# Protein levels in human HepG2 liver cancer cells after siRNA knockdown of STARD2, STARD7 or STARD10

HepG2 hepatoma cells were transfected with siRNA pools against one of three START-domain phospholipid transfer proteins and harvested 72 h later. Control cells received the transfection reagent without any siRNA. STARD2 (the PCTP gene product) is a phosphatidylcholine-specific transfer protein. STARD7 delivers phosphatidylcholine to mitochondria, and STARD10 binds phosphatidylcholine, phosphatidylethanolamine and phosphatidylglycerol.

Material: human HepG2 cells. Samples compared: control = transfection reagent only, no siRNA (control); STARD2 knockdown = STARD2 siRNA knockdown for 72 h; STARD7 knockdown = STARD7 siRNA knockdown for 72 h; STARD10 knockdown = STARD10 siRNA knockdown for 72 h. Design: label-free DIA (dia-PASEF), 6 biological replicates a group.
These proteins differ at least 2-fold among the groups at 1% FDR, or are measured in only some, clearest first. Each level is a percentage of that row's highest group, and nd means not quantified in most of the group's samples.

| Gene name | Protein | control | STARD2 knockdown | STARD7 knockdown | STARD10 knockdown |
| --- | --- | --- | --- | --- | --- |
| STARD10 | START domain-containing protein 10 | 75 | 100 | 61 | 22 |
| SERPINE1 | Plasminogen activator inhibitor 1 | 32 | 27 | 100 | 59 |
| ITGA2 | Integrin alpha-2 | 26 | 51 | 100 | 49 |
| STARD7 | StAR-related lipid transfer protein 7, mitochondrial | 98 | 85 | 29 | 100 |
| VAMP3 | Vesicle-associated membrane protein 3 | 83 | 32 | 100 | 85 |
| CYP24A1 | 1,25-dihydroxyvitamin D(3) 24-hydroxylase, mitochondrial | 22 | 37 | 100 | 28 |
| ESAM | Endothelial cell-selective adhesion molecule | 25 | 58 | 100 | 37 |
| NT5E | 5'-nucleotidase | 36 | 100 | 62 | 50 |
| CEMIP | Cell migration-inducing and hyaluronan-binding protein | 32 | 50 | 100 | 53 |
| LRP10 | Low-density lipoprotein receptor-related protein 10 | 33 | 66 | 100 | 48 |
| F2RL1 | Proteinase-activated receptor 2 | 22 | 39 | 100 | 41 |
| SERPINA3 | Alpha-1-antichymotrypsin | 42 | 38 | 100 | 38 |
| CEBPA | CCAAT/enhancer-binding protein alpha | 86 | 45 | 55 | 100 |
| FUT6 | 4-galactosyl-N-acetylglucosaminide 3-alpha-L-fucosyltransferase FUT6 | 38 | 100 | 57 | 45 |
| LGALS1 | Galectin-1 | 53 | 100 | 94 | 48 |
| PCTP | Phosphatidylcholine transfer protein | 100 | 29 | 95 | 77 |
| EPHA2 | Ephrin type-A receptor 2 | 48 | 70 | 100 | 59 |
| GPAT3 | Glycerol-3-phosphate acyltransferase 3 | 37 | 52 | 100 | 59 |
| SH3GL1 | Endophilin-A2 | 95 | 100 | 47 | 87 |
| NOS3 | Nitric oxide synthase 3 | 36 | 100 | 98 | 59 |
| AKAP12 | A-kinase anchor protein 12 | 38 | 42 | 100 | 40 |
| ARPC1B | Actin-related protein 2/3 complex subunit 1B | 88 | 50 | 100 | 88 |
| SERPINI1 | Neuroserpin | 43 | 100 | 83 | 57 |
| RAB3B | Ras-related protein Rab-3B | 37 | 78 | 100 | 47 |
| CYP2S1 | Cytochrome P450 2S1 | 39 | 82 | 100 | 53 |
| SERPINA6 | Corticosteroid-binding globulin | 50 | 100 | 42 | 52 |
| STX10 | Syntaxin-10 | 97 | 43 | 100 | 95 |
| AGR2 | Anterior gradient protein 2 homolog | 39 | 80 | 100 | 47 |
| CTDSP1 | Carboxy-terminal domain RNA polymerase II polypeptide A small phosphatase 1 | 100 | 39 | 94 | 81 |
| CPLX2 | Complexin-2 | 43 | 27 | 100 | 54 |
| AKR1B10 | Aldo-keto reductase family 1 member B10 | 46 | 82 | 100 | 56 |
| SDC4 | Syndecan-4 | 36 | 77 | 100 | 58 |
| JAG1 | Protein jagged-1 | 56 | 50 | 100 | 65 |
| ACSL5 | Long-chain-fatty-acid--CoA ligase 5 | 45 | 66 | 100 | 58 |
| TPM1 | Tropomyosin alpha-1 chain | 36 | 46 | 100 | 51 |
| ABCC2 | ATP-binding cassette sub-family C member 2 | 47 | 70 | 100 | 63 |
| SEMA7A | Semaphorin-7A | 48 | 74 | 100 | 64 |
| TMC7 | Transmembrane channel-like protein 7 | 39 | 68 | 100 | 59 |
| SQSTM1 | Sequestosome-1 | 46 | 65 | 100 | 75 |
| FILIP1L | Filamin A-interacting protein 1-like | 58 | 66 | 100 | 47 |
| TRPV2 | Transient receptor potential cation channel subfamily V member 2 | 49 | 88 | 100 | 65 |
| HMOX1 | Heme oxygenase 1 | 41 | 30 | 100 | 62 |
| SLC7A11 | Cystine/glutamate transporter | 42 | 41 | 100 | 49 |
| MPZ | Myelin protein P0 | 100 | 39 | 64 | 69 |
| LGALS3 | Galectin-3 | 44 | 57 | 100 | 49 |
| CDH1 | Cadherin-1 | 50 | 100 | 75 | 46 |
| SLC6A6 | Sodium- and chloride-dependent taurine transporter | 45 | 60 | 100 | 67 |
| PPL | Periplakin | 56 | 100 | 81 | 47 |
| MISP | Mitotic interactor and substrate of PLK1 | 48 | 100 | 57 | 48 |
| ANTXR2 | Anthrax toxin receptor 2 | 50 | 67 | 100 | 65 |
| MYOF | Myoferlin | 47 | 58 | 100 | 60 |
| PCLAF | PCNA-associated factor | 100 | 57 | 48 | 80 |
| HPCAL1 | Hippocalcin-like protein 1 | 67 | 37 | 100 | 61 |
| OGG1 | N-glycosylase/DNA lyase | 66 | 80 | 42 | 100 |
| CLDN6 | Claudin-6 | 38 | 72 | 100 | 60 |
| SPOCK2 | Testican-2 | 48 | 93 | 100 | 64 |
| SALL2 | Sal-like protein 2 | 51 | 100 | 29 | 48 |
| FAM162A | Protein FAM162A | 60 | 33 | 100 | 75 |
| F13A1 | Coagulation factor XIII A chain | 42 | 82 | 94 | 100 |
| RBMS2 | RNA-binding motif, single-stranded-interacting protein 2 | 48 | 100 | 69 | 41 |
| ESCO2 | N-acetyltransferase ESCO2 | 86 | 53 | 42 | 100 |
| UBASH3B | Ubiquitin-associated and SH3 domain-containing protein B | 41 | 77 | 100 | 56 |
| CTBP1 | C-terminal-binding protein 1 | 82 | 50 | 100 | 87 |
| SELENOS | Selenoprotein S | 43 | 47 | 100 | 66 |
| LAPTM4A | Lysosomal-associated transmembrane protein 4A | 45 | 55 | 100 | 78 |
| SPRY4 | Protein sprouty homolog 4 | 47 | 58 | 100 | 47 |
| SPINT1 | Kunitz-type protease inhibitor 1 | nd | 62 | 100 | 30 |
| SLC16A6 | Monocarboxylate transporter 7 | 36 | 40 | 100 | 43 |
| IFRD1 | Interferon-related developmental regulator 1 | 61 | 49 | 100 | 70 |
| ZFP36L1 | mRNA decay activator protein ZFP36L1 | 49 | 44 | 100 | 56 |
| SLC6A14 | Sodium- and chloride-dependent neutral and basic amino acid transporter B(0+) | 82 | 43 | 100 | 79 |
| PGC | Gastricsin | 95 | 45 | 76 | 100 |
| RGS10 | Regulator of G-protein signaling 10 | 40 | 55 | 100 | 46 |
| ITPRIPL2 | Inositol 1,4,5-trisphosphate receptor-interacting protein-like 2 | 48 | 92 | 100 | 79 |
| TANC2 | Protein TANC2 | 100 | 23 | nd | nd |
| BGN | Biglycan | 50 | 73 | 77 | 100 |
| SPP1 | Osteopontin | 59 | 50 | 100 | 49 |
| S100A16 | Protein S100-A16 | 34 | 66 | 100 | 43 |
| ZSCAN2 | Zinc finger and SCAN domain-containing protein 2 | 100 | 68 | 28 | 61 |
| MOSPD1 | Motile sperm domain-containing protein 1 | 47 | 63 | 100 | 49 |
| TM2D3 | TM2 domain-containing protein 3 | 42 | 49 | 59 | 100 |
| MYL9 | Myosin regulatory light polypeptide 9 | 99 | 43 | 97 | 100 |
| CHP1 | Calcineurin B homologous protein 1 | 42 | 42 | 100 | 48 |
| MCM10 | Protein MCM10 homolog | 88 | 54 | 45 | 100 |
| SCML1 | Sex comb on midleg-like protein 1 | 34 | 61 | 100 | 41 |
| APOE | Apolipoprotein E | 42 | 56 | 100 | 66 |
| RNF10 | E3 ubiquitin-protein ligase RNF10 | 95 | 100 | 42 | 61 |
| CYP3A5 | Cytochrome P450 3A5 | 59 | 100 | 58 | 40 |
| IGFBP1 | Insulin-like growth factor-binding protein 1 | 70 | 46 | 100 | 91 |
| SRXN1 | Sulfiredoxin-1 | 50 | 54 | 100 | 56 |
| S100A6 | Protein S100-A6 | 35 | 62 | 100 | 48 |
| S100A13 | Protein S100-A13 | 38 | 64 | 100 | 45 |
| ABRACL | Costars family protein ABRACL | 64 | 98 | 100 | 46 |
| CIB1 | Calcium and integrin-binding protein 1 | 49 | 68 | 100 | 46 |
| AREG | Amphiregulin | nd | 44 | 100 | 52 |
| POMK | Protein O-mannose kinase | 60 | 49 | 100 | 64 |
| ABHD15 | Protein ABHD15 | 42 | 62 | 100 | 86 |
| ATP5PB | ATP synthase peripheral stalk subunit b, mitochondrial | 43 | 50 | 100 | 64 |
| SPPL2A | Signal peptide peptidase-like 2A | 50 | 57 | 89 | 100 |
| KDELR1 | ER lumen protein-retaining receptor 1 | 43 | 66 | 100 | 98 |
| TOMM7 | Mitochondrial import receptor subunit TOM7 homolog | 43 | 71 | 100 | 66 |
| CSF1 | Macrophage colony-stimulating factor 1 | 44 | 52 | 100 | 65 |
| PPDPF | Pancreatic progenitor cell differentiation and proliferation factor | 100 | 64 | 47 | 66 |
| TPM2 | Tropomyosin beta chain | 48 | 61 | 100 | 64 |
| ZNF746 | Zinc finger protein 746 | 100 | 77 | 53 | 48 |
| SELENOT | Thioredoxin reductase-like selenoprotein T | 58 | 49 | 100 | 56 |

Each targeted protein is at its lowest in its own knockdown group: PCTP after STARD2 siRNA, STARD7 after STARD7 siRNA, and STARD10 after STARD10 siRNA. The STARD7 knockdown stands apart, with the highest levels of several stress-, adhesion- and secretion-related proteins such as plasminogen activator inhibitor 1 (SERPINE1), integrin alpha-2, heme oxygenase 1 and CYP24A1. Because the control received no non-targeting siRNA, general effects of siRNA transfection and possible off-target effects cannot be separated from loss of the target protein.